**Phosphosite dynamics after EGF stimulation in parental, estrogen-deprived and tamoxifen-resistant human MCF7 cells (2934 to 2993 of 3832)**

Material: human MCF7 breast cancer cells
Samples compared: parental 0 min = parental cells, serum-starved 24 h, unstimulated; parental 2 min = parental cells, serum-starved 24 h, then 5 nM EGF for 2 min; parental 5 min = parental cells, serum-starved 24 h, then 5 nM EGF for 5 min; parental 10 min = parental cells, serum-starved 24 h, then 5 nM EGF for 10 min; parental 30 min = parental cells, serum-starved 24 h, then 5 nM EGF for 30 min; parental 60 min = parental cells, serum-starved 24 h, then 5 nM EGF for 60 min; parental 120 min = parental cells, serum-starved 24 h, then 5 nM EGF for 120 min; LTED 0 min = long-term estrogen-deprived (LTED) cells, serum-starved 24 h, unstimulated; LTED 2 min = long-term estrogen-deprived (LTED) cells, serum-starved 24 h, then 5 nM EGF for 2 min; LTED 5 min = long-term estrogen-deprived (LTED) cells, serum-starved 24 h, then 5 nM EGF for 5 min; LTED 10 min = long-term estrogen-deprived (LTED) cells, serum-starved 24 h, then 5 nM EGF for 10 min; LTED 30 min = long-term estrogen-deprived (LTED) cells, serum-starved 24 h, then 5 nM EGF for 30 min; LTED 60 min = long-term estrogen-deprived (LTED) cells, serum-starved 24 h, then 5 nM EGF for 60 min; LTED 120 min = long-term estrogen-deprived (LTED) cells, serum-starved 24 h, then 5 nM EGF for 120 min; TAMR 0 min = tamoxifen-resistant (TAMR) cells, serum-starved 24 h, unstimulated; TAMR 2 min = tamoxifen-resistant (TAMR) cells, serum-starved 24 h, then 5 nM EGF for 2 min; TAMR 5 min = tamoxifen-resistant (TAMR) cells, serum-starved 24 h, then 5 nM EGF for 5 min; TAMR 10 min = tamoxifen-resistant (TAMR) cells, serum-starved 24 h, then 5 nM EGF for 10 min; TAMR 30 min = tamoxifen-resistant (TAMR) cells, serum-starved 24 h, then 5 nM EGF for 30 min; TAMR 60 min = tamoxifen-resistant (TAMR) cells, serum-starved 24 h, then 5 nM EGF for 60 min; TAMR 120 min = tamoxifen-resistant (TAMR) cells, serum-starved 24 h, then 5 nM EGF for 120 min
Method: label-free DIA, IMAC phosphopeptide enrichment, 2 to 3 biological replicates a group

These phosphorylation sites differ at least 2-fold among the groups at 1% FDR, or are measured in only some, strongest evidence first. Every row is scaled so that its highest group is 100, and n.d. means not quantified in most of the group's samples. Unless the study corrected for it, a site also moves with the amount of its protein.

| gene | residue | protein id | protein name | parental 0 min | parental 2 min | parental 5 min | parental 10 min | parental 30 min | parental 60 min | parental 120 min | LTED 0 min | LTED 2 min | LTED 5 min | LTED 10 min | LTED 30 min | LTED 60 min | LTED 120 min | TAMR 0 min | TAMR 2 min | TAMR 5 min | TAMR 10 min | TAMR 30 min | TAMR 60 min | TAMR 120 min |
| --- | --- | --- | --- | --- | --- | --- | --- | --- | --- | --- | --- | --- | --- | --- | --- | --- | --- | --- | --- | --- | --- | --- | --- | --- |
| PARD3 | Y1080 | Q8TEW0 | Partitioning defective 3 homolog | 93 | 60 | 60 | 90 | 94 | 100 | 85 | 95 | 76 | 59 | 62 | 76 | 74 | 89 | 50 | 33 | 15 | 26 | 25 | 31 | 32 |
| CEP135 | S439 | Q66GS9 | Centrosomal protein of 135 kDa | 87 | 65 | 60 | 61 | 79 | 79 | 100 | 45 | 48 | 52 | 34 | 46 | 43 | 38 | 32 | 28 | 24 | 23 | 26 | 26 | 32 |
| ZZEF1 | S1276 | O43149 | Zinc finger ZZ-type and EF-hand domain-containing protein 1 | 19 | 18 | 23 | 17 | 30 | 24 | 24 | 46 | 59 | 38 | 62 | 56 | 99 | 32 | 47 | 76 | 85 | 68 | 100 | 78 | 83 |
| AHNAK2 | S842 and/or S1007 and/or S1337 | Q8IVF2 | Protein AHNAK2 | 100 | 56 | 54 | 81 | 47 | 96 | 49 | 54 | 47 | 31 | 22 | 38 | 46 | 35 | 13 | n.d. | n.d. | n.d. | n.d. | n.d. | n.d. |
| AKIRIN1 | S22 | Q9H9L7 | Akirin-1 | 90 | 76 | 67 | 66 | 88 | 96 | 99 | 65 | 62 | 62 | 64 | 60 | 87 | 100 | 44 | 38 | 44 | 44 | 41 | 42 | 63 |
| BRAF | S729 | P15056 | Serine/threonine-protein kinase B-raf | 45 | 36 | 29 | 36 | 40 | 45 | 42 | 94 | 74 | 86 | 93 | 90 | 93 | 100 | 60 | 39 | 45 | 49 | 49 | 60 | 55 |
| BCL2L12 | S158 | Q9HB09 | Bcl-2-like protein 12 | 61 | 56 | 47 | 53 | 58 | 57 | 57 | 37 | 37 | 32 | 29 | 34 | 39 | 37 | 100 | 86 | 71 | 74 | 72 | 90 | 59 |
| ACOX1 | S26 | Q15067 | Peroxisomal acyl-coenzyme A oxidase 1 | 100 | 75 | 89 | 86 | 89 | 84 | 85 | 30 | 27 | 42 | 28 | 45 | 35 | 30 | 96 | 56 | 81 | 87 | 85 | 84 | 84 |
| ATF7IP | S673 | Q6VMQ6 | Activating transcription factor 7-interacting protein 1 | 83 | 83 | 69 | 76 | 100 | 76 | 79 | 33 | 41 | 32 | 29 | 28 | 36 | 39 | 94 | 93 | 75 | 81 | 79 | 91 | 68 |
| BCL11B | S398 | Q9C0K0 | B-cell lymphoma/leukemia 11B | 96 | 82 | 77 | 84 | 76 | 100 | 97 | 53 | 58 | 39 | 33 | 47 | 47 | 67 | 40 | 29 | 27 | 45 | 57 | 39 | 63 |
| CUL4B | S193 | Q13620 | Cullin-4B | n.d. | 25 | 17 | 17 | n.d. | 19 | 25 | 86 | 100 | 84 | 84 | 77 | 75 | 62 | 78 | 84 | 75 | 64 | 58 | 44 | n.d. |
| MKI67 | S1098 and/or S2072 | P46013 | Proliferation marker protein Ki-67 | 51 | 50 | 38 | 30 | 29 | 28 | 47 | 79 | 76 | 67 | 65 | 61 | 69 | 65 | 100 | 85 | 66 | 99 | 96 | 90 | 94 |
| RCN1 | Y228 | Q15293 | Reticulocalbin-1 | n.d. | n.d. | n.d. | n.d. | n.d. | n.d. | n.d. | n.d. | 81 | n.d. | 68 | 100 | 100 | 85 | 21 | 25 | n.d. | 22 | n.d. | 29 | 30 |
| DTNA | S641 | Q9Y4J8 | Dystrobrevin alpha | 75 | 83 | 53 | 84 | 100 | 63 | 50 | n.d. | n.d. | n.d. | n.d. | n.d. | n.d. | n.d. | n.d. | 14 | 13 | n.d. | n.d. | 21 | 22 |
| MKI67 | T1923 | P46013 | Proliferation marker protein Ki-67 | 29 | 40 | 29 | 24 | 20 | 29 | 24 | 57 | 48 | 57 | 92 | 59 | 63 | 73 | 58 | 100 | 75 | 72 | 49 | 51 | 47 |
| EEIG2 | S350 | Q5T8I3 | EEIG family member 2 | 25 | 14 | 31 | 30 | 14 | 17 | 23 | 84 | 64 | 96 | 71 | 100 | 57 | 39 | n.d. | n.d. | n.d. | n.d. | n.d. | n.d. | n.d. |
| MYD88 | S244 | Q99836 | Myeloid differentiation primary response protein MyD88 | 43 | 19 | 16 | 35 | 22 | 48 | 62 | 66 | 38 | 67 | 52 | 64 | 76 | 100 | n.d. | n.d. | n.d. | n.d. | n.d. | n.d. | n.d. |
| MYOF | S731 | Q9NZM1 | Myoferlin | n.d. | n.d. | 100 | 82 | 87 | 87 | 81 | n.d. | n.d. | n.d. | 70 | n.d. | n.d. | n.d. | 33 | 20 | n.d. | n.d. | 22 | n.d. | n.d. |
| RNF123 | S675 | Q5XPI4 | E3 ubiquitin-protein ligase RNF123 | 99 | 83 | 81 | n.d. | 70 | 87 | 100 | 67 | 67 | 58 | 47 | 58 | n.d. | 52 | n.d. | 15 | n.d. | 28 | 33 | 42 | n.d. |
| ARHGEF19 | S101 | Q8IW93 | Rho guanine nucleotide exchange factor 19 | 43 | 46 | 52 | 46 | 49 | 43 | 41 | 82 | 82 | 73 | 85 | 77 | 100 | 95 | 52 | 52 | 66 | 41 | 66 | 53 | 61 |
| KRT8 | Y282 and/or Y286 | P05787 | Keratin, type II cytoskeletal 8 | n.d. | n.d. | n.d. | n.d. | n.d. | n.d. | n.d. | n.d. | n.d. | n.d. | 14 | n.d. | n.d. | n.d. | 100 | 47 | 47 | 69 | 35 | 47 | 65 |
| CLSPN | S808 | Q9HAW4 | Claspin | 32 | 34 | 52 | 50 | 45 | 50 | 46 | 57 | 84 | 78 | 66 | 64 | 75 | 100 | 20 | 21 | n.d. | n.d. | 19 | n.d. | n.d. |
| RBM15 | S208 | Q96T37 | RNA-binding protein 15 | 37 | 42 | n.d. | 54 | 55 | 52 | 47 | 42 | 48 | 45 | 36 | 42 | 39 | 41 | 90 | 71 | 67 | 50 | 71 | 100 | 67 |
| PDS5A | S1195 | Q29RF7 | Sister chromatid cohesion protein PDS5 homolog A | 41 | 58 | 29 | 39 | 37 | 20 | 23 | 53 | 52 | 71 | 57 | 51 | 42 | 50 | 89 | 94 | 100 | 74 | 83 | 71 | 64 |
| VCP | Y203 | P55072 | Transitional endoplasmic reticulum ATPase | n.d. | n.d. | 24 | n.d. | 30 | n.d. | n.d. | n.d. | 80 | 94 | n.d. | n.d. | n.d. | 100 | n.d. | n.d. | n.d. | n.d. | n.d. | 16 | n.d. |
| CLSPN | S810 | Q9HAW4 | Claspin | 32 | 34 | 52 | 50 | 45 | n.d. | 46 | 57 | 84 | 78 | 66 | 64 | 75 | 100 | 20 | 21 | n.d. | n.d. | 19 | n.d. | n.d. |
| ARFIP1 | S39 | P53367 | Arfaptin-1 | n.d. | n.d. | n.d. | n.d. | n.d. | n.d. | n.d. | 26 | 25 | 27 | 16 | 18 | 16 | 23 | 83 | 72 | 45 | 44 | 74 | 100 | 86 |
| ARHGAP32 | S1820 | A7KAX9 | Rho GTPase-activating protein 32 | 40 | 40 | n.d. | 29 | 35 | 44 | 40 | 73 | 77 | 68 | 100 | 74 | 93 | 94 | n.d. | n.d. | n.d. | n.d. | n.d. | n.d. | n.d. |
| DDX21 | S89 | Q9NR30 | Nucleolar RNA helicase 2 | 87 | 77 | 81 | 74 | 69 | 58 | 65 | 49 | 47 | 47 | 36 | 37 | 33 | 33 | 92 | 100 | 82 | 73 | 66 | 70 | 63 |
| RBL2 | T417 | Q08999 | Retinoblastoma-like protein 2 | 20 | 23 | 16 | 15 | 32 | 27 | 28 | 68 | 100 | 61 | 70 | 72 | 60 | 95 | 22 | 24 | 30 | 21 | 22 | 20 | 48 |
| EIF5 | S10 | P55010 | Eukaryotic translation initiation factor 5 | n.d. | n.d. | n.d. | n.d. | n.d. | n.d. | 19 | 45 | 42 | 35 | 45 | 55 | n.d. | 48 | 96 | 88 | 63 | 79 | 98 | 100 | 82 |
| ZC3H11A | S108 | O75152 | Zinc finger CCCH domain-containing protein 11A | 46 | 39 | 36 | 32 | 29 | 30 | 29 | 30 | 33 | 26 | 28 | 25 | 31 | 33 | 100 | 70 | 62 | 84 | 89 | 99 | 82 |
| SNRPD2 | S2 | P62316 | Small nuclear ribonucleoprotein Sm D2 | 19 | 55 | 38 | 23 | 19 | 46 | 34 | 50 | 59 | n.d. | 50 | 34 | 37 | 40 | 100 | 87 | 87 | 100 | 95 | 98 | 94 |
| SALL2 | S806 | Q9Y467 | Sal-like protein 2 | 76 | 100 | 83 | 88 | 57 | 64 | 72 | 22 | n.d. | n.d. | 29 | 25 | 33 | 28 | 48 | 16 | n.d. | 29 | n.d. | n.d. | n.d. |
| DEK | S51 | P35659 | Protein DEK | 36 | 28 | 35 | 34 | 35 | 38 | 37 | 100 | 93 | 99 | 91 | 95 | 80 | 86 | 54 | 62 | 51 | 36 | 44 | 34 | 42 |
| SREK1 | T363 | Q8WXA9 | Splicing regulatory glutamine/lysine-rich protein 1 | n.d. | 67 | n.d. | n.d. | n.d. | 86 | n.d. | 36 | 36 | n.d. | 97 | 21 | n.d. | 91 | 95 | 13 | 81 | 66 | 38 | 100 | 85 |
| PXN | S106 | P49023 | Paxillin | 36 | 43 | 75 | 89 | 83 | 56 | 39 | 33 | 46 | 64 | 100 | 95 | 90 | 46 | 21 | 37 | 91 | 83 | 75 | 55 | 32 |
| ROCK1 | S1341 | Q13464 | Rho-associated protein kinase 1 | 22 | 15 | 35 | 25 | 37 | 42 | 53 | 92 | 87 | 100 | 62 | 99 | 81 | 65 | 37 | 52 | 43 | 28 | 30 | 27 | 32 |
| ZSCAN21 | S208 | Q9Y5A6 | Zinc finger and SCAN domain-containing protein 21 | 48 | 70 | 64 | 55 | 64 | 55 | 52 | 70 | 100 | 75 | 81 | 74 | 90 | 85 | 40 | 36 | 45 | 40 | 41 | 35 | 37 |
| TP53BP1 | S525 | Q12888 | TP53-binding protein 1 | 100 | 76 | 75 | 84 | 74 | 73 | 72 | 85 | 52 | 42 | 41 | 41 | 47 | 46 | 49 | 43 | 53 | 36 | 37 | 39 | 51 |
| SFPQ | S33 | P23246 | Splicing factor, proline- and glutamine-rich | 74 | 70 | 48 | 35 | 51 | 81 | 100 | 38 | 61 | 61 | 43 | 65 | 74 | 79 | n.d. | 15 | 28 | 17 | 60 | 33 | 67 |
| CARMIL1 | T916 | Q5VZK9 | F-actin-uncapping protein LRRC16A | 16 | 18 | 27 | 28 | 30 | 32 | 24 | 66 | 100 | 78 | 57 | 62 | 66 | 62 | 14 | 31 | 16 | 26 | 19 | 16 | 21 |
| SLC19A1 | S225 | P41440 | Reduced folate transporter | 30 | 22 | 37 | 43 | 32 | 30 | 46 | 16 | 22 | 38 | 53 | 31 | 49 | 18 | 42 | 78 | 50 | 92 | 100 | 60 | 57 |
| WDHD1 | S374 | O75717 | WD repeat and HMG-box DNA-binding protein 1 | 36 | 34 | 46 | 52 | 84 | 50 | 36 | 28 | n.d. | 20 | 69 | 95 | 91 | 47 | n.d. | 48 | 65 | 38 | 100 | 70 | 31 |
| PRDX6 | T177 | P30041 | Peroxiredoxin-6 | 43 | 37 | 87 | 61 | 30 | 29 | 34 | 36 | 49 | 79 | 100 | 64 | 51 | 34 | n.d. | 39 | 70 | 64 | 47 | 40 | n.d. |
| MLPH | S510 | Q9BV36 | Melanophilin | 66 | 69 | 62 | 56 | 65 | 59 | 73 | 51 | 37 | 38 | 42 | 32 | 33 | 43 | 79 | 100 | 91 | 67 | 62 | 68 | 85 |
| GLYR1 | S540 | Q49A26 | Cytokine-like nuclear factor N-PAC | 45 | 50 | 52 | 47 | 43 | 58 | 39 | n.d. | n.d. | 34 | n.d. | n.d. | n.d. | n.d. | 100 | 85 | 94 | 96 | 98 | 97 | 100 |
| PTPRF | S1310 | P10586 | Receptor-type tyrosine-protein phosphatase F | 100 | 57 | 97 | 61 | 61 | 85 | 64 | n.d. | n.d. | 43 | 27 | 35 | n.d. | 20 | n.d. | n.d. | n.d. | n.d. | n.d. | n.d. | n.d. |
| RGS12 | S195 | O14924 | Regulator of G-protein signaling 12 | 31 | 24 | 62 | 100 | 72 | 55 | 49 | 51 | 48 | 75 | 94 | 98 | 82 | 55 | n.d. | n.d. | n.d. | n.d. | 22 | n.d. | n.d. |
| ZCCHC8 | S658 | Q6NZY4 | Zinc finger CCHC domain-containing protein 8 | 33 | 31 | 52 | 55 | 41 | 24 | 51 | 37 | 36 | 73 | 80 | 88 | 51 | 41 | 23 | 44 | 74 | 100 | 81 | 62 | 46 |
| ANK3 | S1405 | Q12955 | Ankyrin-3 | 30 | n.d. | 28 | n.d. | n.d. | n.d. | n.d. | 100 | 90 | 92 | n.d. | 97 | 96 | n.d. | 52 | n.d. | 48 | 54 | 52 | 56 | 57 |
| PKP3 | Y176 | Q9Y446 | Plakophilin-3 | 100 | 82 | 44 | 68 | 51 | 58 | 53 | 69 | 49 | 45 | 33 | 56 | 53 | 60 | 21 | n.d. | n.d. | n.d. | n.d. | n.d. | n.d. |
| THADA | S1015 | Q6YHU6 | tRNA (32-2'-O)-methyltransferase regulator THADA | 24 | 18 | 15 | 21 | n.d. | n.d. | n.d. | 49 | 44 | 33 | 35 | 36 | 33 | 38 | n.d. | 81 | 100 | n.d. | n.d. | n.d. | n.d. |
| GLYR1 | S130 | Q49A26 | Cytokine-like nuclear factor N-PAC | 18 | n.d. | n.d. | n.d. | 40 | n.d. | 27 | n.d. | 19 | n.d. | 38 | 63 | n.d. | 41 | n.d. | n.d. | 35 | n.d. | 100 | 78 | 29 |
| ANKLE2 | S268 | Q86XL3 | Ankyrin repeat and LEM domain-containing protein 2 | 44 | 39 | 100 | 75 | 33 | 41 | 42 | 37 | 55 | 91 | 80 | 59 | 57 | 44 | 20 | 25 | 65 | 49 | 32 | 23 | 22 |
| UBR5 | S2241 | O95071 | E3 ubiquitin-protein ligase UBR5 | 52 | 51 | 51 | 52 | 52 | 54 | 55 | 100 | 93 | 90 | 73 | 98 | 98 | 99 | 42 | 41 | 52 | 29 | 44 | 47 | 55 |
| PPFIBP2 | S329 | Q8ND30 | Liprin-beta-2 | n.d. | n.d. | 30 | n.d. | n.d. | n.d. | n.d. | n.d. | 33 | 65 | 59 | 29 | 23 | 20 | 15 | 41 | 100 | 76 | 36 | 24 | 16 |
| CNNM3 | T459 | Q8NE01 | Metal transporter CNNM3 | n.d. | n.d. | n.d. | n.d. | 30 | 18 | 27 | 48 | n.d. | n.d. | 26 | 49 | 43 | n.d. | 96 | 100 | n.d. | 85 | 85 | 66 | 87 |
| LRBA | S1488 | P50851 | Lipopolysaccharide-responsive and beige-like anchor protein | n.d. | n.d. | n.d. | n.d. | n.d. | n.d. | n.d. | 19 | n.d. | 54 | 71 | 69 | 49 | 39 | 42 | 65 | 86 | 90 | 93 | 100 | 48 |
| NDE1 | S282 | Q9NXR1 | Nuclear distribution protein nudE homolog 1 | 36 | 37 | 37 | 29 | 32 | 30 | 36 | 79 | 68 | 74 | 100 | 64 | 56 | 61 | 30 | 28 | 29 | 28 | 24 | 27 | 26 |